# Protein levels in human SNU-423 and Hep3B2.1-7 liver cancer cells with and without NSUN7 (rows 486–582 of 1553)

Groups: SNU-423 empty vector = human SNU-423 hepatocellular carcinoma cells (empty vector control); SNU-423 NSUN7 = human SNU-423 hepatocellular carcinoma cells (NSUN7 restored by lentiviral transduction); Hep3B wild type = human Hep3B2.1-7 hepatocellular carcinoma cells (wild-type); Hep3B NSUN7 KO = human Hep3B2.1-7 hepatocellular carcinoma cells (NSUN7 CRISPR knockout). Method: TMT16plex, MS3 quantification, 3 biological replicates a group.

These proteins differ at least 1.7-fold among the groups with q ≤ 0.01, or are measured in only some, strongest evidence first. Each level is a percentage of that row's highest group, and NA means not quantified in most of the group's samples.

* NUCKS1 Nuclear ubiquitous casein and cyclin-dependent kinase substrate 1	SNU-423 empty vector = 31, SNU-423 NSUN7 = 30, Hep3B wild type = 91, Hep3B NSUN7 KO = 100
* SPINT1 Kunitz-type protease inhibitor 1	SNU-423 empty vector = 40, SNU-423 NSUN7 = 31, Hep3B wild type = 100, Hep3B NSUN7 KO = 97
* NFIX Nuclear factor 1 X-type	SNU-423 empty vector = 100, SNU-423 NSUN7 = 95, Hep3B wild type = 39, Hep3B NSUN7 KO = 28
* HCCS Holocytochrome c-type synthase	SNU-423 empty vector = 100, SNU-423 NSUN7 = 93, Hep3B wild type = 59, Hep3B NSUN7 KO = 39
* RBBP7 Histone-binding protein RBBP7	SNU-423 empty vector = 100, SNU-423 NSUN7 = 96, Hep3B wild type = 45, Hep3B NSUN7 KO = 38
* DNMT3A DNA (cytosine-5)-methyltransferase 3A	SNU-423 empty vector = 31, SNU-423 NSUN7 = 40, Hep3B wild type = 100, Hep3B NSUN7 KO = 96
* TRHDE Thyrotropin-releasing hormone-degrading ectoenzyme	SNU-423 empty vector = 100, SNU-423 NSUN7 = 86, Hep3B wild type = 37, Hep3B NSUN7 KO = 33
* IL17RA Interleukin-17 receptor A	SNU-423 empty vector = 100, SNU-423 NSUN7 = 37, Hep3B wild type = 25, Hep3B NSUN7 KO = 19
* CBR1 Carbonyl reductase [NADPH] 1	SNU-423 empty vector = 100, SNU-423 NSUN7 = 95, Hep3B wild type = 50, Hep3B NSUN7 KO = 41
* ARVCF Splicing regulator ARVCF	SNU-423 empty vector = 38, SNU-423 NSUN7 = 34, Hep3B wild type = 97, Hep3B NSUN7 KO = 100
* RAPH1 Ras-associated and pleckstrin homology domains-containing protein 1	SNU-423 empty vector = 100, SNU-423 NSUN7 = 95, Hep3B wild type = 41, Hep3B NSUN7 KO = 40
* RTKN Rhotekin	SNU-423 empty vector = 37, SNU-423 NSUN7 = 42, Hep3B wild type = 100, Hep3B NSUN7 KO = 95
* GJA1 Gap junction alpha-1 protein	SNU-423 empty vector = 84, SNU-423 NSUN7 = 100, Hep3B wild type = 53, Hep3B NSUN7 KO = 30
* NF2 Merlin	SNU-423 empty vector = 100, SNU-423 NSUN7 = 84, Hep3B wild type = 37, Hep3B NSUN7 KO = 36
* MRM3 rRNA methyltransferase 3, mitochondrial	SNU-423 empty vector = 40, SNU-423 NSUN7 = 43, Hep3B wild type = 100, Hep3B NSUN7 KO = 97
* DERA Deoxyribose-phosphate aldolase	SNU-423 empty vector = 51, SNU-423 NSUN7 = 39, Hep3B wild type = 87, Hep3B NSUN7 KO = 100
* KIF4A Chromosome-associated kinesin KIF4A	SNU-423 empty vector = 91, SNU-423 NSUN7 = 100, Hep3B wild type = 49, Hep3B NSUN7 KO = 41
* AK4 Adenylate kinase 4, mitochondrial	SNU-423 empty vector = 100, SNU-423 NSUN7 = 98, Hep3B wild type = 40, Hep3B NSUN7 KO = 49
* CRYBG1 Beta/gamma crystallin domain-containing protein 1	SNU-423 empty vector = 100, SNU-423 NSUN7 = 82, Hep3B wild type = 41, Hep3B NSUN7 KO = 37
* MPC2 Mitochondrial pyruvate carrier 2	SNU-423 empty vector = 29, SNU-423 NSUN7 = 32, Hep3B wild type = 65, Hep3B NSUN7 KO = 100
* CORO1B Coronin-1B	SNU-423 empty vector = 42, SNU-423 NSUN7 = 41, Hep3B wild type = 91, Hep3B NSUN7 KO = 100
* GBP2 Guanylate-binding protein 2	SNU-423 empty vector = 100, SNU-423 NSUN7 = 66, Hep3B wild type = 28, Hep3B NSUN7 KO = 24
* SLC25A1 Tricarboxylate transport protein, mitochondrial	SNU-423 empty vector = 32, SNU-423 NSUN7 = 43, Hep3B wild type = 100, Hep3B NSUN7 KO = 95
* DECR1 2,4-dienoyl-CoA reductase [(3E)-enoyl-CoA-producing], mitochondrial	SNU-423 empty vector = 41, SNU-423 NSUN7 = 39, Hep3B wild type = 100, Hep3B NSUN7 KO = 92
* DCBLD2 Discoidin, CUB and LCCL domain-containing protein 2	SNU-423 empty vector = 87, SNU-423 NSUN7 = 100, Hep3B wild type = 39, Hep3B NSUN7 KO = 35
* MICAL2 [F-actin]-monooxygenase MICAL2	SNU-423 empty vector = 91, SNU-423 NSUN7 = 100, Hep3B wild type = 34, Hep3B NSUN7 KO = 30
* ASL Argininosuccinate lyase	SNU-423 empty vector = 32, SNU-423 NSUN7 = 35, Hep3B wild type = 81, Hep3B NSUN7 KO = 100
* RLIG1 RNA ligase 1	SNU-423 empty vector = 85, SNU-423 NSUN7 = 100, Hep3B wild type = 31, Hep3B NSUN7 KO = 36
* DENND3 DENN domain-containing protein 3	SNU-423 empty vector = 100, SNU-423 NSUN7 = 84, Hep3B wild type = 42, Hep3B NSUN7 KO = 30
* TMED5 Transmembrane emp24 domain-containing protein 5	SNU-423 empty vector = 37, SNU-423 NSUN7 = 35, Hep3B wild type = 100, Hep3B NSUN7 KO = 95
* FOSL2 Fos-related antigen 2	SNU-423 empty vector = 100, SNU-423 NSUN7 = 99, Hep3B wild type = 21, Hep3B NSUN7 KO = 33
* CBX5 Chromobox protein homolog 5	SNU-423 empty vector = 27, SNU-423 NSUN7 = 21, Hep3B wild type = 100, Hep3B NSUN7 KO = 95
* UBASH3B Ubiquitin-associated and SH3 domain-containing protein B	SNU-423 empty vector = 81, SNU-423 NSUN7 = 100, Hep3B wild type = 44, Hep3B NSUN7 KO = 27
* PLCB1 1-phosphatidylinositol 4,5-bisphosphate phosphodiesterase beta-1	SNU-423 empty vector = 50, SNU-423 NSUN7 = 37, Hep3B wild type = 100, Hep3B NSUN7 KO = 99
* ELOVL1 Very long chain fatty acid elongase 1	SNU-423 empty vector = 100, SNU-423 NSUN7 = 85, Hep3B wild type = 33, Hep3B NSUN7 KO = 34
* TAPBP Tapasin	SNU-423 empty vector = 95, SNU-423 NSUN7 = 100, Hep3B wild type = 51, Hep3B NSUN7 KO = 41
* SLC27A3 Long-chain fatty acid transport protein 3	SNU-423 empty vector = 24, SNU-423 NSUN7 = 22, Hep3B wild type = 77, Hep3B NSUN7 KO = 100
* CASP7 Caspase-7	SNU-423 empty vector = 94, SNU-423 NSUN7 = 100, Hep3B wild type = 40, Hep3B NSUN7 KO = 34
* TAP1 Antigen peptide transporter 1	SNU-423 empty vector = 81, SNU-423 NSUN7 = 100, Hep3B wild type = 32, Hep3B NSUN7 KO = 23
* NDUFA6 NADH dehydrogenase [ubiquinone] 1 alpha subcomplex subunit 6	SNU-423 empty vector = 35, SNU-423 NSUN7 = 49, Hep3B wild type = 92, Hep3B NSUN7 KO = 100
* PEG10 Retrotransposon-derived protein PEG10	SNU-423 empty vector = 28, SNU-423 NSUN7 = 22, Hep3B wild type = 45, Hep3B NSUN7 KO = 100
* KIFBP KIF-binding protein	SNU-423 empty vector = 78, SNU-423 NSUN7 = 100, Hep3B wild type = 38, Hep3B NSUN7 KO = 39
* MAP7 Ensconsin	SNU-423 empty vector = 45, SNU-423 NSUN7 = 42, Hep3B wild type = 90, Hep3B NSUN7 KO = 100
* SLK STE20-like serine/threonine-protein kinase	SNU-423 empty vector = 100, SNU-423 NSUN7 = 88, Hep3B wild type = 42, Hep3B NSUN7 KO = 43
* WDR44 WD repeat-containing protein 44	SNU-423 empty vector = 100, SNU-423 NSUN7 = 80, Hep3B wild type = 39, Hep3B NSUN7 KO = 31
* PLAU Urokinase-type plasminogen activator	SNU-423 empty vector = 100, SNU-423 NSUN7 = 73, Hep3B wild type = 29, Hep3B NSUN7 KO = 21
* BAIAP2 BAR/IMD domain-containing adapter protein 2	SNU-423 empty vector = 84, SNU-423 NSUN7 = 100, Hep3B wild type = 41, Hep3B NSUN7 KO = 44
* PALMD Palmdelphin	SNU-423 empty vector = 36, SNU-423 NSUN7 = 29, Hep3B wild type = 100, Hep3B NSUN7 KO = 94
* HEBP1 Heme-binding protein 1	SNU-423 empty vector = 100, SNU-423 NSUN7 = 95, Hep3B wild type = 37, Hep3B NSUN7 KO = 37
* IFIT1 Antiviral innate immune response effector IFIT1	SNU-423 empty vector = 100, SNU-423 NSUN7 = 80, Hep3B wild type = 35, Hep3B NSUN7 KO = 36
* NEK6 Serine/threonine-protein kinase Nek6	SNU-423 empty vector = 100, SNU-423 NSUN7 = 95, Hep3B wild type = 40, Hep3B NSUN7 KO = 45
* ENTPD5 Nucleoside diphosphate phosphatase ENTPD5	SNU-423 empty vector = 25, SNU-423 NSUN7 = 34, Hep3B wild type = 87, Hep3B NSUN7 KO = 100
* COQ8B Atypical kinase COQ8B, mitochondrial	SNU-423 empty vector = 35, SNU-423 NSUN7 = 42, Hep3B wild type = 95, Hep3B NSUN7 KO = 100
* CSRP1 Cysteine and glycine-rich protein 1	SNU-423 empty vector = 93, SNU-423 NSUN7 = 100, Hep3B wild type = 32, Hep3B NSUN7 KO = 38
* TMEM33 Transmembrane protein 33	SNU-423 empty vector = 37, SNU-423 NSUN7 = 49, Hep3B wild type = 93, Hep3B NSUN7 KO = 100
* NSUN7 Putative methyltransferase NSUN7	SNU-423 empty vector = 34, SNU-423 NSUN7 = 100, Hep3B wild type = 19, Hep3B NSUN7 KO = 17
* APPL1 DCC-interacting protein 13-alpha	SNU-423 empty vector = 98, SNU-423 NSUN7 = 100, Hep3B wild type = 50, Hep3B NSUN7 KO = 40
* SLC7A2 Cationic amino acid transporter 2	SNU-423 empty vector = 48, SNU-423 NSUN7 = 23, Hep3B wild type = 87, Hep3B NSUN7 KO = 100
* FDPS Farnesyl pyrophosphate synthase	SNU-423 empty vector = 38, SNU-423 NSUN7 = 35, Hep3B wild type = 100, Hep3B NSUN7 KO = 92
* PYGL Glycogen phosphorylase, liver form	SNU-423 empty vector = 100, SNU-423 NSUN7 = 95, Hep3B wild type = 43, Hep3B NSUN7 KO = 52
* FLNB Filamin-B	SNU-423 empty vector = 90, SNU-423 NSUN7 = 100, Hep3B wild type = 45, Hep3B NSUN7 KO = 40
* ARHGAP45 Rho GTPase-activating protein 45	SNU-423 empty vector = 29, SNU-423 NSUN7 = 41, Hep3B wild type = 85, Hep3B NSUN7 KO = 100
* GSN Gelsolin	SNU-423 empty vector = 92, SNU-423 NSUN7 = 100, Hep3B wild type = 47, Hep3B NSUN7 KO = 43
* DDX60L Probable ATP-dependent RNA helicase DDX60-like	SNU-423 empty vector = 100, SNU-423 NSUN7 = 87, Hep3B wild type = 32, Hep3B NSUN7 KO = 29
* ENO2 Gamma-enolase	SNU-423 empty vector = 42, SNU-423 NSUN7 = 100, Hep3B wild type = 31, Hep3B NSUN7 KO = 22
* ENPP1 Ectonucleotide pyrophosphatase/phosphodiesterase family member 1	SNU-423 empty vector = 47, SNU-423 NSUN7 = 40, Hep3B wild type = 92, Hep3B NSUN7 KO = 100
* SERPINB2 Plasminogen activator inhibitor 2	SNU-423 empty vector = 66, SNU-423 NSUN7 = 100, Hep3B wild type = 27, Hep3B NSUN7 KO = 32
* DNMBP Dynamin-binding protein	SNU-423 empty vector = 99, SNU-423 NSUN7 = 100, Hep3B wild type = 48, Hep3B NSUN7 KO = 39
* PLIN2 Perilipin-2	SNU-423 empty vector = 31, SNU-423 NSUN7 = 38, Hep3B wild type = 96, Hep3B NSUN7 KO = 100
* TARS3 Threonine--tRNA ligase 2, cytoplasmic	SNU-423 empty vector = 36, SNU-423 NSUN7 = 39, Hep3B wild type = 83, Hep3B NSUN7 KO = 100
* RELN Reelin	SNU-423 empty vector = 39, SNU-423 NSUN7 = 33, Hep3B wild type = 79, Hep3B NSUN7 KO = 100
* CDH1 Cadherin-1	SNU-423 empty vector = 33, SNU-423 NSUN7 = 41, Hep3B wild type = 83, Hep3B NSUN7 KO = 100
* SARDH Sarcosine dehydrogenase, mitochondrial	SNU-423 empty vector = 48, SNU-423 NSUN7 = 27, Hep3B wild type = 75, Hep3B NSUN7 KO = 100
* PRPS1 Ribose-phosphate pyrophosphokinase 1	SNU-423 empty vector = 100, SNU-423 NSUN7 = 71, Hep3B wild type = 34, Hep3B NSUN7 KO = 31
* GPX8 Probable glutathione peroxidase 8	SNU-423 empty vector = 100, SNU-423 NSUN7 = 97, Hep3B wild type = 47, Hep3B NSUN7 KO = 43
* IL6ST Interleukin-6 receptor subunit beta	SNU-423 empty vector = 100, SNU-423 NSUN7 = 97, Hep3B wild type = 42, Hep3B NSUN7 KO = 38
* LNPEP Leucyl-cystinyl aminopeptidase	SNU-423 empty vector = 99, SNU-423 NSUN7 = 100, Hep3B wild type = 46, Hep3B NSUN7 KO = 42
* PRCP Lysosomal Pro-X carboxypeptidase	SNU-423 empty vector = 67, SNU-423 NSUN7 = 100, Hep3B wild type = 47, Hep3B NSUN7 KO = 32
* MTARC1 Mitochondrial amidoxime-reducing component 1	SNU-423 empty vector = 18, SNU-423 NSUN7 = 32, Hep3B wild type = 99, Hep3B NSUN7 KO = 100
* PTP4A1 Protein tyrosine phosphatase type IVA 1	SNU-423 empty vector = 36, SNU-423 NSUN7 = 29, Hep3B wild type = 96, Hep3B NSUN7 KO = 100
* PARP4 Protein mono-ADP-ribosyltransferase PARP4	SNU-423 empty vector = 100, SNU-423 NSUN7 = 89, Hep3B wild type = 34, Hep3B NSUN7 KO = 31
* RAD9A Cell cycle checkpoint control protein RAD9A	SNU-423 empty vector = 31, SNU-423 NSUN7 = 38, Hep3B wild type = 93, Hep3B NSUN7 KO = 100
* DENND2A DENN domain-containing protein 2A	SNU-423 empty vector = 97, SNU-423 NSUN7 = 100, Hep3B wild type = 24, Hep3B NSUN7 KO = 29
* L3HYPDH Trans-3-hydroxy-L-proline dehydratase	SNU-423 empty vector = 72, SNU-423 NSUN7 = 100, Hep3B wild type = 46, Hep3B NSUN7 KO = 40
* UBA7 Ubiquitin-like modifier-activating enzyme 7	SNU-423 empty vector = 68, SNU-423 NSUN7 = 100, Hep3B wild type = 28, Hep3B NSUN7 KO = 26
* ATOX1 Copper transport protein ATOX1	SNU-423 empty vector = 86, SNU-423 NSUN7 = 100, Hep3B wild type = 40, Hep3B NSUN7 KO = 34
* HGFAC Hepatocyte growth factor activator serine protease	SNU-423 empty vector = 21, SNU-423 NSUN7 = 34, Hep3B wild type = 97, Hep3B NSUN7 KO = 100
* AKAP17A A-kinase anchor protein 17A	SNU-423 empty vector = 100, SNU-423 NSUN7 = 100, Hep3B wild type = 66, Hep3B NSUN7 KO = 37
* CEBPA CCAAT/enhancer-binding protein alpha	SNU-423 empty vector = 51, SNU-423 NSUN7 = 18, Hep3B wild type = 100, Hep3B NSUN7 KO = 81
* PYCR1 Pyrroline-5-carboxylate reductase 1, mitochondrial	SNU-423 empty vector = 27, SNU-423 NSUN7 = 40, Hep3B wild type = 60, Hep3B NSUN7 KO = 100
* PPIL2 RING-type E3 ubiquitin-protein ligase PPIL2	SNU-423 empty vector = 56, SNU-423 NSUN7 = 37, Hep3B wild type = 89, Hep3B NSUN7 KO = 100
* COL4A1 Collagen alpha-1(IV) chain	SNU-423 empty vector = 100, SNU-423 NSUN7 = 99, Hep3B wild type = 37, Hep3B NSUN7 KO = 30
* ZC3HAV1L Zinc finger CCCH-type antiviral protein 1-like	SNU-423 empty vector = 43, SNU-423 NSUN7 = 34, Hep3B wild type = 83, Hep3B NSUN7 KO = 100
* PLEC Plectin	SNU-423 empty vector = 93, SNU-423 NSUN7 = 100, Hep3B wild type = 51, Hep3B NSUN7 KO = 43
* REEP6 Receptor expression-enhancing protein 6	SNU-423 empty vector = 39, SNU-423 NSUN7 = 34, Hep3B wild type = 100, Hep3B NSUN7 KO = 93
* PRKCA Protein kinase C alpha type	SNU-423 empty vector = 100, SNU-423 NSUN7 = 75, Hep3B wild type = 37, Hep3B NSUN7 KO = 47
* N4BP2L1 NEDD4-binding protein 2-like 1	SNU-423 empty vector = 20, SNU-423 NSUN7 = 66, Hep3B wild type = 100, Hep3B NSUN7 KO = 89